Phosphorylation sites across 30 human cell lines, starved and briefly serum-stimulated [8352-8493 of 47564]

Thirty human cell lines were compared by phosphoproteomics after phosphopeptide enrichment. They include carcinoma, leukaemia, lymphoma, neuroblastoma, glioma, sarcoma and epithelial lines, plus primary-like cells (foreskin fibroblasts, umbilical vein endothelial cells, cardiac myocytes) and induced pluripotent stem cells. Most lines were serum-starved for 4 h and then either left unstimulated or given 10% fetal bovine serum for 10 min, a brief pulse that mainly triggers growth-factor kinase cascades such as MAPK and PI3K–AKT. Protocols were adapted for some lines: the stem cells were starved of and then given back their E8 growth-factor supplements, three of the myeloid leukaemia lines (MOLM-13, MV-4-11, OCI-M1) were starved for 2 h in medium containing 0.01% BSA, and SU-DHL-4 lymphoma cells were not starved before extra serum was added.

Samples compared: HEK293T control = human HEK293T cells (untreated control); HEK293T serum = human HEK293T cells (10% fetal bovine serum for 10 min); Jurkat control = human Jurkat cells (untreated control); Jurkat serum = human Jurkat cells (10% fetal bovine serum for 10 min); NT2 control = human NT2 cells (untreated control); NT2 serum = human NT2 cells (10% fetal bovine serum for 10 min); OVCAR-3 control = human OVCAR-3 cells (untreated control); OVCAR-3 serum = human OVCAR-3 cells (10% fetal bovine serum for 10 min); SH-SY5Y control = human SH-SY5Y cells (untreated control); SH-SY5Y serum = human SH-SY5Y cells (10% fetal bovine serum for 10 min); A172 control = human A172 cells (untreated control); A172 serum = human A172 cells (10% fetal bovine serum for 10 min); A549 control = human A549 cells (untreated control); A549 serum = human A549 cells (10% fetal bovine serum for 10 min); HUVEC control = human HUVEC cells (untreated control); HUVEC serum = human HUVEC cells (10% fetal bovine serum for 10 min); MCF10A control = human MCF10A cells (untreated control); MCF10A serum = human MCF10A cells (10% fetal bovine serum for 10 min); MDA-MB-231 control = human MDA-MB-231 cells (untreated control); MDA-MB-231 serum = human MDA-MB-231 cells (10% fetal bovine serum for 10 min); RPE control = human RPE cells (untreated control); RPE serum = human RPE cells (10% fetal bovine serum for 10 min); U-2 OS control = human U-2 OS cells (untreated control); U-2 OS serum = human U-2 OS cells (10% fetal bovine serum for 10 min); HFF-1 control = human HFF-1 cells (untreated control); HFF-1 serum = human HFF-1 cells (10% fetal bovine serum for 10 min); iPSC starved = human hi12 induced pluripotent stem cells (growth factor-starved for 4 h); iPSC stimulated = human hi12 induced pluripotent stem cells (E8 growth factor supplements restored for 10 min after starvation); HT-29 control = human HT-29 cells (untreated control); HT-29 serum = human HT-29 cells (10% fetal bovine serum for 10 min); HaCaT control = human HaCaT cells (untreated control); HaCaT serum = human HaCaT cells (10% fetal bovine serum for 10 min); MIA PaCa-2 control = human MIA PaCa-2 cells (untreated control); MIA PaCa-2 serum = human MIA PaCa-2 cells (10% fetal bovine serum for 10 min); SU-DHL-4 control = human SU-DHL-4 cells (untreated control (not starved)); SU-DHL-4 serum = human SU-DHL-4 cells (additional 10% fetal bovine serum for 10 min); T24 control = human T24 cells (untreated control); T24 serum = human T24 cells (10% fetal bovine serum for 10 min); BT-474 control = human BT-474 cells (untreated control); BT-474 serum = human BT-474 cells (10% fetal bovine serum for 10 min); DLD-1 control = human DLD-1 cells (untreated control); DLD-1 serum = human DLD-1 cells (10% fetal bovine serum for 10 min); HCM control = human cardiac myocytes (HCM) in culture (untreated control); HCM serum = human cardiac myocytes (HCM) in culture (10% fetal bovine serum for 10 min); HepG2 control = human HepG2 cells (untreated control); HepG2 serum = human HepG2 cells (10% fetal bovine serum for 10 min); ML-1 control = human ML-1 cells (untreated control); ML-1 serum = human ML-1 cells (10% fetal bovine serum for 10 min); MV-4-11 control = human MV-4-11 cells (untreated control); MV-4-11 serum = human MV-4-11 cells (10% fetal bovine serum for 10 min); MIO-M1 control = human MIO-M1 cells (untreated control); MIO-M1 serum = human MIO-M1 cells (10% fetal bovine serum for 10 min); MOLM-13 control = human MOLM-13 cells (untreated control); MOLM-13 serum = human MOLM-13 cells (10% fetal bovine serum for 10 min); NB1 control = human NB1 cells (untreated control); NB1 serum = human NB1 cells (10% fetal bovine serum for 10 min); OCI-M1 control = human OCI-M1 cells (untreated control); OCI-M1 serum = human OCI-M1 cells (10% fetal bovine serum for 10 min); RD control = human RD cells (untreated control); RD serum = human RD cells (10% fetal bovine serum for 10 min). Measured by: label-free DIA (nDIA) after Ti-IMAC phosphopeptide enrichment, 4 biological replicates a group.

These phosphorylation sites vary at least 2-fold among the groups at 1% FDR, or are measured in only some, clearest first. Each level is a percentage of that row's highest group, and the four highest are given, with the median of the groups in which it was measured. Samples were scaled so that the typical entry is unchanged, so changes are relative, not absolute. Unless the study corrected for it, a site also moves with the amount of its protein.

• Dual specificity phosphatase 28 (DUSP28 S13) [Q4G0W2] — NB1 control (100), NB1 serum (57), NT2 control (51), NT2 serum (42), median of 50 (7)
• Protein FAM219B (FAM219B S91) [Q5XKK7] — NB1 control (100), NB1 serum (88), HUVEC control (43), BT-474 control (40), median of 52 (8)
• Aldo-keto reductase family 1 member B1 (AKR1B1 S23) [P15121] — A549 serum (100), ML-1 control (91), A549 control (91), ML-1 serum (82), median of 42 (4)
• Germinal-center associated nuclear protein (MCM3AP S430) [O60318] — HepG2 control (100), OCI-M1 control (90), HepG2 serum (87), MOLM-13 serum (83), median of 58 (22)
• Condensin-2 complex subunit D3 (NCAPD3 S1372) [P42695] — MOLM-13 serum (100), MDA-MB-231 serum (91), OCI-M1 serum (87), MOLM-13 control (76), median of 54 (10)
• SWI/SNF-related matrix-associated actin-dependent regulator of chromatin subfamily A member 2 (SMARCA2 S288) [P51531] — NB1 control (100), NB1 serum (98), HCM control (96), HepG2 serum (93), median of 46 (27)
• Retinoblastoma-like protein 2 (RBL2 S1068) [Q08999] — MIA PaCa-2 serum (100), HT-29 serum (63), MIA PaCa-2 control (62), HT-29 control (53), median of 48 (7)
• Rho guanine nucleotide exchange factor 5 (ARHGEF5 Y656) [Q12774] — MCF10A serum (100), MCF10A control (98), BT-474 serum (30), BT-474 control (30), median of 24 (6)
• Peptidyl-prolyl cis-trans isomerase FKBP3 (FKBP3 S152) [Q00688] — iPSC stimulated (100), iPSC starved (89), MDA-MB-231 control (46), U-2 OS control (44), median of 58 (10)
• Caldesmon (CALD1 S202) [Q05682] — HFF-1 control (100), HFF-1 serum (82), iPSC stimulated (44), iPSC starved (43), median of 46 (7)
• Pleckstrin homology domain-containing family A member 4 (PLEKHA4 S241) [Q9H4M7] — HCM control (100), MIA PaCa-2 serum (73), RD control (47), HFF-1 control (43), median of 32 (8)
• Uncharacterized protein KIAA0930 (KIAA0930 S304) [Q6ICG6] — MV-4-11 control (100), MV-4-11 serum (91), MOLM-13 serum (73), MOLM-13 control (65), median of 60 (17)
• E3 ubiquitin ligase TRAF3IP2 (TRAF3IP2 S383) [O43734] — HFF-1 serum (100), OVCAR-3 serum (88), MCF10A serum (67), DLD-1 serum (64), median of 38 (16)
• Double-stranded RNA-specific editase 1 (ADARB1 S26) [P78563] — MIA PaCa-2 serum (100), T24 serum (88), T24 control (85), MIA PaCa-2 control (70), median of 30 (1)
• RanBP2-like and GRIP domain-containing protein 4 (RGPD4 S919) [Q7Z3J3] — HCM serum (100), HFF-1 serum (90), DLD-1 serum (48), RPE serum (47), median of 22 (18)
• E3 ubiquitin-protein ligase NEDD4-like (NEDD4L S448) [Q96PU5] — MDA-MB-231 serum (100), MCF10A control (56), MDA-MB-231 control (49), MCF10A serum (46), median of 58 (11)
• Conserved oligomeric Golgi complex subunit 1 (COG1 S7) [Q8WTW3] — HUVEC serum (100), T24 control (97), OCI-M1 control (88), OCI-M1 serum (85), median of 48 (45)
• 182 kDa tankyrase-1-binding protein (TNKS1BP1 S1533) [Q9C0C2] — HaCaT control (100), HaCaT serum (90), HUVEC control (71), HUVEC serum (70), median of 60 (13)
• Discoidin, CUB and LCCL domain-containing protein 2 (DCBLD2 Y621) [Q96PD2] — HCM control (100), A549 control (68), RPE control (62), A172 control (56), median of 40 (5)
• Pleckstrin homology domain-containing family F member 2 (PLEKHF2 S226) [Q9H8W4] — HaCaT serum (100), OVCAR-3 serum (84), OVCAR-3 control (75), BT-474 control (54), median of 58 (4)
• Inactive tyrosine-protein kinase PEAK1 (PEAK1 T1151) [Q9H792] — HFF-1 control (100), HFF-1 serum (59), HCM control (43), HUVEC control (41), median of 58 (5)
• Oxysterol-binding protein-related protein 3 (OSBPL3 S200) [Q9H4L5] — MIO-M1 serum (100), HCM control (69), MIO-M1 control (60), HCM serum (53), median of 38 (13)
• Microtubule-associated serine/threonine-protein kinase 2 (MAST2 S1364) [Q6P0Q8] — HFF-1 control (100), MIO-M1 control (80), DLD-1 control (67), NT2 control (63), median of 58 (12)
• DENN domain-containing protein 2B (DENND2B S673) [P78524] — HCM serum (100), MIO-M1 serum (70), A172 serum (67), RPE serum (61), median of 36 (16)
• Splicing factor, arginine/serine-rich 19 (SCAF1 S936) [Q9H7N4] — SU-DHL-4 serum (100), SU-DHL-4 control (97), HT-29 serum (90), HT-29 control (69), median of 48 (15)
• Protein DBF4 homolog A (DBF4 S420) [Q9UBU7] — SU-DHL-4 serum (100), SU-DHL-4 control (84), iPSC stimulated (54), SH-SY5Y serum (51), median of 52 (7)
• DNA-directed RNA polymerase I subunit RPA34 (POLR1G S359) [O15446] — U-2 OS serum (100), U-2 OS control (97), MOLM-13 control (91), MOLM-13 serum (88), median of 56 (50)
• A-kinase anchor protein 12 (AKAP12 S651) [Q02952] — HFF-1 control (100), HFF-1 serum (84), HCM serum (81), HCM control (79), median of 36 (16)
• Histone-lysine N-methyltransferase EZH2 (EZH2 T339) [Q15910] — OCI-M1 control (100), RD serum (84), RD control (79), OCI-M1 serum (75), median of 44 (14)
• A-kinase anchor protein 6 (AKAP6 S1335) [Q13023] — RD control (100), RD serum (86), HFF-1 control (45), OVCAR-3 control (31), median of 18 (6)
• Receptor-type tyrosine-protein phosphatase F (PTPRF S1310) [P10586] — BT-474 control (100), BT-474 serum (80), HEK293T control (27), DLD-1 control (21), median of 30 (9)
• RNA-binding motif protein, X chromosome (RBMX S251) [P38159] — SU-DHL-4 serum (100), OVCAR-3 serum (91), SU-DHL-4 control (86), MIA PaCa-2 serum (76), median of 48 (39)
• FERM domain-containing protein 6 (FRMD6 S542) [Q96NE9] — HFF-1 serum (100), HFF-1 control (75), RPE serum (53), HUVEC control (46), median of 48 (6)
• AP-1 complex subunit mu-1 (AP1M1 T152) [Q9BXS5] — A172 control (100), A172 serum (94), HFF-1 control (82), HCM control (81), median of 60 (25)
• Prickle-like protein 1 (PRICKLE1 T370) [Q96MT3] — NT2 control (100), iPSC starved (94), NT2 serum (83), iPSC stimulated (72), median of 28 (12)
• Transcription factor HIVEP3 (HIVEP3 S2329) [Q5T1R4] — RPE serum (100), RPE control (20), SU-DHL-4 control (4), SU-DHL-4 serum (3), median of 16 (<1)
• E3 ubiquitin-protein ligase RNF169 (RNF169 S247) [Q8NCN4] — Jurkat control (100), Jurkat serum (77), OCI-M1 control (72), OCI-M1 serum (58), median of 60 (13)
• TANK-binding kinase 1-binding protein 1 (TBKBP1 S504) [A7MCY6] — OCI-M1 serum (100), OCI-M1 control (91), NT2 control (72), NT2 serum (62), median of 52 (21)
• GRB2-associated-binding protein 1 (GAB1 Y307) [Q13480] — HEK293T control (100), HCM control (77), HCM serum (62), HEK293T serum (34), median of 44 (8)
• Mini-chromosome maintenance complex-binding protein (MCMBP S298) [Q9BTE3] — MCF10A control (100), MCF10A serum (90), OCI-M1 control (76), OCI-M1 serum (72), median of 60 (22)
• Insulin gene enhancer protein ISL-1 (ISL1 S148) [P61371] — SH-SY5Y control (100), SH-SY5Y serum (96), NB1 control (38), NB1 serum (36), median of 16 (1)
• Myelin protein zero-like protein 2 (MPZL2 S208) [O60487] — MCF10A serum (100), MCF10A control (91), HaCaT serum (33), HaCaT control (28), median of 18 (2)
• Calcium homeostasis endoplasmic reticulum protein (CHERP S817) [Q8IWX8] — HepG2 control (100), HepG2 serum (84), RD control (60), HUVEC control (56), median of 60 (19)
• Centromere protein C (CENPC S333) [Q03188] — T24 control (100), MV-4-11 serum (88), Jurkat control (86), OCI-M1 control (86), median of 42 (41)
• WD repeat-containing protein 62 (WDR62 S1144) [O43379] — MDA-MB-231 serum (100), MDA-MB-231 control (92), A549 control (81), A549 serum (78), median of 60 (20)
• Zinc finger protein 174 (ZNF174 S287) [Q15697] — iPSC stimulated (100), OCI-M1 serum (97), OCI-M1 control (95), NB1 control (87), median of 52 (37)
• Vimentin (VIM S22) [P08670] — MIO-M1 control (100), HCM control (75), RPE control (51), NB1 serum (43), median of 24 (10)
• Atrophin-1 (ATN1 T653) [P54259] — HFF-1 control (100), SH-SY5Y control (81), NT2 control (72), NB1 serum (71), median of 56 (30)
• Cell division cycle protein 27 homolog (CDC27 S426) [P30260] — HaCaT serum (100), HEK293T serum (95), T24 serum (93), MDA-MB-231 serum (86), median of 52 (26)
• Formin-2 (FMN2 S400) [Q9NZ56] — HFF-1 serum (100), RPE serum (41), HFF-1 control (34), A172 serum (18), median of 18 (5)
• F-box/WD repeat-containing protein 9 (FBXW9 S59) [Q5XUX1] — MV-4-11 serum (100), HUVEC serum (89), HUVEC control (88), A172 serum (88), median of 58 (23)
• HBS1-like protein (HBS1L T231) [Q9Y450] — OCI-M1 control (100), OCI-M1 serum (91), HFF-1 control (76), T24 control (76), median of 60 (30)
• Treslin (TICRR S292) [Q7Z2Z1] — NT2 serum (100), A549 control (62), NT2 control (60), A549 serum (59), median of 32 (13)
• Tripartite motif-containing protein 2 (TRIM2 S456) [Q9C040] — NB1 serum (100), ML-1 serum (83), NB1 control (71), ML-1 control (70), median of 36 (15)
• TSC22 domain family protein 4 (TSC22D4 T206) [Q9Y3Q8] — MIO-M1 control (100), MIO-M1 serum (61), HT-29 control (53), A172 control (45), median of 26 (26)
• E3 ubiquitin-protein ligase UBR5 (UBR5 T1969) [O95071] — OCI-M1 control (100), SU-DHL-4 control (98), OCI-M1 serum (85), iPSC starved (79), median of 52 (16)
• Histone-lysine N-methyltransferase 2D (KMT2D S1834) [O14686] — SU-DHL-4 serum (100), OVCAR-3 serum (51), HaCaT serum (31), OVCAR-3 control (19), median of 30 (6)
• Protein ELYS (AHCTF1 S1884) [Q8WYP5] — RPE serum (100), HFF-1 serum (88), MIO-M1 serum (69), U-2 OS serum (69), median of 42 (22)
• DNA replication factor Cdt1 (CDT1 S93) [Q9H211] — OCI-M1 control (100), HEK293T control (93), OCI-M1 serum (76), HEK293T serum (62), median of 50 (12)
• Small ribosomal subunit protein eS6 (RPS6 S244) [P62753] — OVCAR-3 serum (100), T24 serum (63), RD serum (45), iPSC stimulated (41), median of 26 (18)
• Microtubule-actin cross-linking factor 1, isoforms 1/2/3/4/5 (MACF1 S280) [Q9UPN3] — HUVEC serum (100), A172 serum (48), HUVEC control (47), U-2 OS serum (39), median of 40 (6)
• PC4 and SFRS1-interacting protein (PSIP1 S514) [O75475] — SU-DHL-4 control (100), SU-DHL-4 serum (84), DLD-1 serum (76), SH-SY5Y control (74), median of 56 (21)
• Vacuolar protein sorting-associated protein 26B (VPS26B S319) [Q4G0F5] — MV-4-11 control (100), MV-4-11 serum (85), HCM control (75), NB1 serum (69), median of 38 (24)
• Integrin alpha-4 (ITGA4 S1021) [P13612] — HFF-1 control (100), HFF-1 serum (83), HCM serum (62), HCM control (60), median of 38 (20)
• Neuroblast differentiation-associated protein AHNAK (AHNAK S2454) [Q09666] — HCM control (100), HFF-1 control (81), HCM serum (60), HFF-1 serum (57), median of 46 (9)
• Prostaglandin E synthase 2 (PTGES2 S95) [Q9H7Z7] — HepG2 control (100), HepG2 serum (96), MIA PaCa-2 serum (83), MIA PaCa-2 control (65), median of 36 (12)
• Zinc finger protein 219 (ZNF219 S593) [Q9P2Y4] — iPSC stimulated (100), iPSC starved (100), NT2 control (96), HepG2 control (94), median of 16 (48)
• Cdc42-interacting protein 4 (TRIP10 S296) [Q15642] — HUVEC control (100), HFF-1 control (92), HUVEC serum (88), MCF10A control (78), median of 60 (22)
• Ankyrin repeat domain-containing protein 50 (ANKRD50 S1167) [Q9ULJ7] — HUVEC control (100), HUVEC serum (83), MIA PaCa-2 control (56), MIA PaCa-2 serum (41), median of 52 (7)
• GATOR1 complex protein DEPDC5 (DEPDC5 S833) [O75140] — HCM control (100), MV-4-11 serum (77), BT-474 serum (60), HT-29 control (42), median of 50 (7)
• Myc box-dependent-interacting protein 1 (BIN1 S296) [O00499] — RD control (100), RD serum (94), A172 control (59), A172 serum (53), median of 52 (11)
• Tetratricopeptide repeat protein 7A (TTC7A S658) [Q9ULT0] — HFF-1 serum (100), HCM serum (94), ML-1 serum (78), ML-1 control (73), median of 42 (7)
• Caveolin-1 (CAV1 Y6) [Q03135] — MCF10A serum (100), MIO-M1 control (49), MIO-M1 serum (43), HFF-1 control (39), median of 26 (17)
• Perilipin-3 (PLIN3 S167) [O60664] — HFF-1 serum (100), HCM serum (31), HFF-1 control (25), HCM control (21), median of 32 (2)
• FERM, ARHGEF and pleckstrin domain-containing protein 1 (FARP1 S1042) [Q9Y4F1] — HFF-1 serum (100), HFF-1 control (27), NB1 serum (24), HCM serum (12), median of 24 (3)
• Protein artemis (DCLRE1C S518) [Q96SD1] — MOLM-13 serum (100), MOLM-13 control (94), MV-4-11 control (73), MV-4-11 serum (69), median of 58 (8)
• eIF-2-alpha kinase GCN2 (EIF2AK4 S230) [Q9P2K8] — iPSC stimulated (100), iPSC starved (94), T24 control (50), MDA-MB-231 control (42), median of 54 (5)
• Actin remodeling regulator NHS (NHS S1176) [Q6T4R5] — A549 serum (100), A549 control (98), DLD-1 serum (55), MDA-MB-231 control (52), median of 36 (10)
• Vasculin-like protein 1 (GPBP1L1 T301) [Q9HC44] — RPE control (100), HepG2 control (97), HepG2 serum (94), MV-4-11 control (86), median of 56 (30)
• HEAT repeat-containing protein 1 (HEATR1 S1492) [Q9H583] — OCI-M1 control (100), U-2 OS serum (80), OCI-M1 serum (74), U-2 OS control (72), median of 56 (23)
• Mitotic deacetylase-associated SANT domain protein (MIDEAS S520) [Q6PJG2] — BT-474 serum (100), BT-474 control (84), OCI-M1 control (37), OVCAR-3 control (31), median of 50 (7)
• PR domain zinc finger protein 2 (PRDM2 S796) [Q13029] — SU-DHL-4 serum (100), OCI-M1 control (72), OCI-M1 serum (58), OVCAR-3 serum (58), median of 58 (4)
• Partitioning defective 3 homolog B (PARD3B S141) [Q8TEW8] — HFF-1 control (100), HFF-1 serum (74), OVCAR-3 serum (22), OVCAR-3 control (20), median of 32 (3)
• Spindlin interactor and repressor of chromatin-binding protein (SPINDOC S251) [Q9BUA3] — iPSC stimulated (100), NT2 serum (79), OCI-M1 serum (76), iPSC starved (64), median of 44 (35)
• Lysosomal-trafficking regulator (LYST S2105) [Q99698] — MV-4-11 serum (100), MV-4-11 control (97), HFF-1 serum (77), MOLM-13 control (74), median of 48 (14)
• BRCA1-A complex subunit RAP80 (UIMC1 S463) [Q96RL1] — Jurkat serum (100), Jurkat control (99), HEK293T control (71), HEK293T serum (58), median of 40 (14)
• TP53-binding protein 1 (TP53BP1 S500) [Q12888] — ML-1 control (100), ML-1 serum (96), HFF-1 control (73), RPE control (67), median of 60 (45)
• Regulating synaptic membrane exocytosis protein 2 (RIMS2 S400) [Q9UQ26] — NB1 serum (100), NB1 control (80), BT-474 serum (70), BT-474 control (69), median of 24 (12)
• Rapamycin-insensitive companion of mTOR (RICTOR T1135) [Q6R327] — HCM serum (100), MCF10A serum (95), A172 serum (93), MIA PaCa-2 serum (80), median of 52 (26)
• SH3 domain-binding protein 4 (SH3BP4 S279) [Q9P0V3] — HFF-1 control (100), RPE control (50), HUVEC control (43), BT-474 control (38), median of 50 (10)
• 5-cytosine rRNA methyltransferase NSUN4 (NSUN4 S206) [Q96CB9] — HepG2 control (100), HepG2 serum (92), MCF10A control (52), MIA PaCa-2 serum (44), median of 48 (17)
• Eukaryotic translation initiation factor 4E transporter (EIF4ENIF1 S693) [Q9NRA8] — BT-474 serum (100), NB1 serum (88), NB1 control (71), MV-4-11 control (67), median of 52 (30)
• Protein AHNAK2 (AHNAK2 S5497) [Q8IVF2] — MIO-M1 serum (100), A172 serum (88), HFF-1 serum (58), HUVEC serum (44), median of 22 (21)
• WD repeat-containing protein 90 (WDR90 S349) [Q96KV7] — MV-4-11 control (100), MOLM-13 control (100), MV-4-11 serum (99), MOLM-13 serum (83), median of 46 (19)
• DNA replication factor Cdt1 (CDT1 S318) [Q9H211] — MV-4-11 serum (100), MV-4-11 control (92), HEK293T serum (54), HEK293T control (39), median of 56 (13)
• Zinc finger protein 281 (ZNF281 S807) [Q9Y2X9] — iPSC starved (100), iPSC stimulated (55), NT2 serum (41), NT2 control (40), median of 32 (5)
• Plasmolipin (PLLP S14) [Q9Y342] — OVCAR-3 control (100), HepG2 serum (84), HepG2 control (84), OVCAR-3 serum (83), median of 24 (13)
• E3 ubiquitin-protein ligase Hakai (CBLL1 S290) [Q75N03] — SH-SY5Y control (100), MIO-M1 serum (91), SH-SY5Y serum (82), HCM serum (78), median of 48 (19)
• 2'-5'-oligoadenylate synthase 3 (OAS3 T365) [Q9Y6K5] — HT-29 serum (100), HT-29 control (87), ML-1 serum (48), T24 control (46), median of 32 (9)
• Nuclear distribution protein nudE-like 1 (NDEL1 S231) [Q9GZM8] — NB1 control (100), MIO-M1 control (79), T24 control (76), NB1 serum (69), median of 54 (16)
• Forkhead box protein M1 (FOXM1 S331) [Q08050] — HaCaT control (100), HaCaT serum (94), U-2 OS control (61), U-2 OS serum (57), median of 54 (14)
• Microtubule-associated protein 2 (MAP2 S1555) [P11137] — RD control (100), RD serum (83), SH-SY5Y control (60), SU-DHL-4 control (59), median of 34 (20)
• ATP-dependent RNA helicase DDX3X (DDX3X S606) [O00571] — HCM control (100), HT-29 control (83), ML-1 control (60), HCM serum (55), median of 58 (11)
• Capping protein-inhibiting regulator of actin dynamics (CRACD S556) [Q6ZU35] — NB1 control (100), NB1 serum (90), SH-SY5Y serum (45), SH-SY5Y control (44), median of 26 (4)
• Polycomb group protein ASXL1 (ASXL1 S526) [Q8IXJ9] — T24 serum (100), DLD-1 serum (87), DLD-1 control (76), Jurkat serum (75), median of 48 (19)
• Microtubule cross-linking factor 1 (MTCL1 S43) [Q9Y4B5] — HCM serum (100), T24 control (94), HCM control (89), A549 serum (87), median of 54 (5)
• Nuclear autoantigen Sp-100 (SP100 S18) [P23497] — HCM control (100), HCM serum (77), HUVEC control (74), HT-29 serum (60), median of 52 (14)
• Adhesion G-protein coupled receptor G2 (ADGRG2 S1010) [Q8IZP9] — A549 control (100), A549 serum (95), MCF10A control (28), MCF10A serum (22), median of 20 (11)
• Consortin (CNST S293) [Q6PJW8] — ML-1 serum (100), MCF10A control (78), MCF10A serum (72), MIO-M1 serum (42), median of 30 (5)
• Transmembrane and coiled-coil domain protein 3 (TMCC3 S242) [Q9ULS5] — OVCAR-3 control (100), OVCAR-3 serum (61), HaCaT control (53), HUVEC control (52), median of 34 (6)
• CTD small phosphatase-like protein 2 (CTDSPL2 S28) [Q05D32] — U-2 OS serum (100), T24 serum (89), MV-4-11 serum (86), MIO-M1 serum (82), median of 60 (23)
• [F-actin]-monooxygenase MICAL1 (MICAL1 T475) [Q8TDZ2] — HFF-1 control (100), NB1 serum (86), HCM control (84), NB1 control (83), median of 54 (10)
• Sorting nexin-18 (SNX18 S209) [Q96RF0] — HFF-1 control (100), MIO-M1 control (72), MIO-M1 serum (48), HFF-1 serum (39), median of 44 (4)
• Protein ELYS (AHCTF1 S2063) [Q8WYP5] — DLD-1 serum (100), T24 serum (90), HCM serum (48), MIO-M1 serum (38), median of 42 (8)
• Cytosolic phospholipase A2 (PLA2G4A S729) [P47712] — HCM serum (100), HT-29 serum (54), HCM control (40), MV-4-11 control (31), median of 22 (14)
• Protein 4.1 (EPB41 S560) [P11171] — SU-DHL-4 control (100), SU-DHL-4 serum (90), MIA PaCa-2 serum (54), NT2 control (53), median of 60 (15)
• Phosphatidate phosphatase LPIN1 (LPIN1 S449) [Q14693] — MCF10A serum (100), HFF-1 serum (95), MCF10A control (95), HCM serum (93), median of 56 (18)
• Rapamycin-insensitive companion of mTOR (RICTOR S1479) [Q6R327] — A172 serum (100), HCM serum (97), A549 serum (84), A172 control (52), median of 42 (10)
• Histone acetyltransferase KAT6A (KAT6A S1089) [Q92794] — SU-DHL-4 control (100), SU-DHL-4 serum (98), MIA PaCa-2 serum (44), MDA-MB-231 serum (38), median of 48 (9)
• Pleckstrin homology domain-containing family H member 3 (PLEKHH3 S76) [Q7Z736] — MCF10A serum (100), U-2 OS serum (53), T24 serum (43), RPE serum (38), median of 42 (9)
• Exosome complex exonuclease RRP44 (DIS3 S215) [Q9Y2L1] — MOLM-13 control (100), MOLM-13 serum (88), MV-4-11 control (38), SU-DHL-4 serum (37), median of 54 (8)
• Centrosomal protein of 170 kDa (CEP170 S466) [Q5SW79] — HCM serum (100), A172 serum (88), NB1 serum (72), A172 control (67), median of 60 (12)
• Ubiquitin carboxyl-terminal hydrolase 28 (USP28 S1053) [Q96RU2] — OCI-M1 control (100), OCI-M1 serum (97), MIO-M1 serum (85), MIO-M1 control (82), median of 60 (24)
• Dedicator of cytokinesis protein 11 (DOCK11 S306) [Q5JSL3] — MIA PaCa-2 serum (100), MIA PaCa-2 control (76), A172 control (39), HFF-1 control (37), median of 48 (6)
• Exonuclease 1 (EXO1 S639) [Q9UQ84] — SH-SY5Y control (100), HEK293T serum (83), SH-SY5Y serum (80), NB1 serum (71), median of 38 (28)
• Angiomotin-like protein 2 (AMOTL2 S540) [Q9Y2J4] — OVCAR-3 control (100), HFF-1 control (74), HT-29 control (73), HT-29 serum (72), median of 50 (29)
• Non-receptor tyrosine-protein kinase TYK2 (TYK2 Y292) [P29597] — HUVEC control (100), HUVEC serum (99), A172 control (78), HaCaT control (70), median of 58 (35)
• HAUS augmin-like complex subunit 6 (HAUS6 S908) [Q7Z4H7] — Jurkat control (100), HEK293T control (91), Jurkat serum (88), OVCAR-3 control (83), median of 38 (10)
• Adhesion G protein-coupled receptor L1 (ADGRL1 S1387) [O94910] — NB1 control (100), NB1 serum (48), BT-474 control (20), BT-474 serum (20), median of 20 (6)
• BUD13 homolog (BUD13 S151) [Q9BRD0] — SU-DHL-4 serum (100), SU-DHL-4 control (72), Jurkat control (63), HaCaT control (56), median of 24 (8)
• Centromere protein O (CENPO S297) [Q9BU64] — NT2 serum (100), NT2 control (92), MDA-MB-231 serum (57), HEK293T serum (53), median of 34 (25)
• Inhibitor of Bruton tyrosine kinase (IBTK S1004) [Q9P2D0] — A549 control (100), MIO-M1 control (67), iPSC starved (56), DLD-1 control (48), median of 58 (11)
• Nucleosome assembly protein 1-like 1 (NAP1L1 S69) [P55209] — A172 serum (100), A172 control (96), RPE serum (50), RPE control (50), median of 60 (18)
• Zinc finger protein 217 (ZNF217 S1004) [O75362] — MV-4-11 control (100), MV-4-11 serum (88), BT-474 control (79), BT-474 serum (64), median of 38 (13)
• (E3-independent) E2 ubiquitin-conjugating enzyme (UBE2O S401) [Q9C0C9] — SU-DHL-4 control (100), SU-DHL-4 serum (91), OVCAR-3 control (59), Jurkat serum (54), median of 58 (22)
• Protein FAM83G (FAM83G S760) [A6ND36] — MDA-MB-231 control (100), HepG2 control (51), HepG2 serum (50), MDA-MB-231 serum (50), median of 54 (22)
• Prothymosin alpha (PTMA S2) [P06454] — HEK293T control (100), SH-SY5Y control (94), HEK293T serum (59), OCI-M1 control (37), median of 60 (6)
• Splicing factor, arginine/serine-rich 19 (SCAF1 S612) [Q9H7N4] — SH-SY5Y control (100), HEK293T control (83), SU-DHL-4 control (74), SU-DHL-4 serum (74), median of 58 (12)
• Splicing factor, arginine/serine-rich 19 (SCAF1 S614) [Q9H7N4] — SH-SY5Y control (100), HEK293T control (83), SU-DHL-4 control (74), SU-DHL-4 serum (74), median of 58 (12)
• Zinc finger protein 106 (ZNF106 S859) [Q9H2Y7] — SU-DHL-4 control (100), SU-DHL-4 serum (89), MOLM-13 serum (27), HepG2 serum (27), median of 38 (12)
• Transmembrane protein 238 (TMEM238 S154) [C9JI98] — HaCaT control (100), BT-474 control (75), HT-29 serum (46), BT-474 serum (41), median of 22 (3)
• NAD(P)H dehydrogenase [quinone] 1 (NQO1 S82) [P15559] — A549 control (100), A549 serum (95), ML-1 serum (82), ML-1 control (69), median of 50 (7)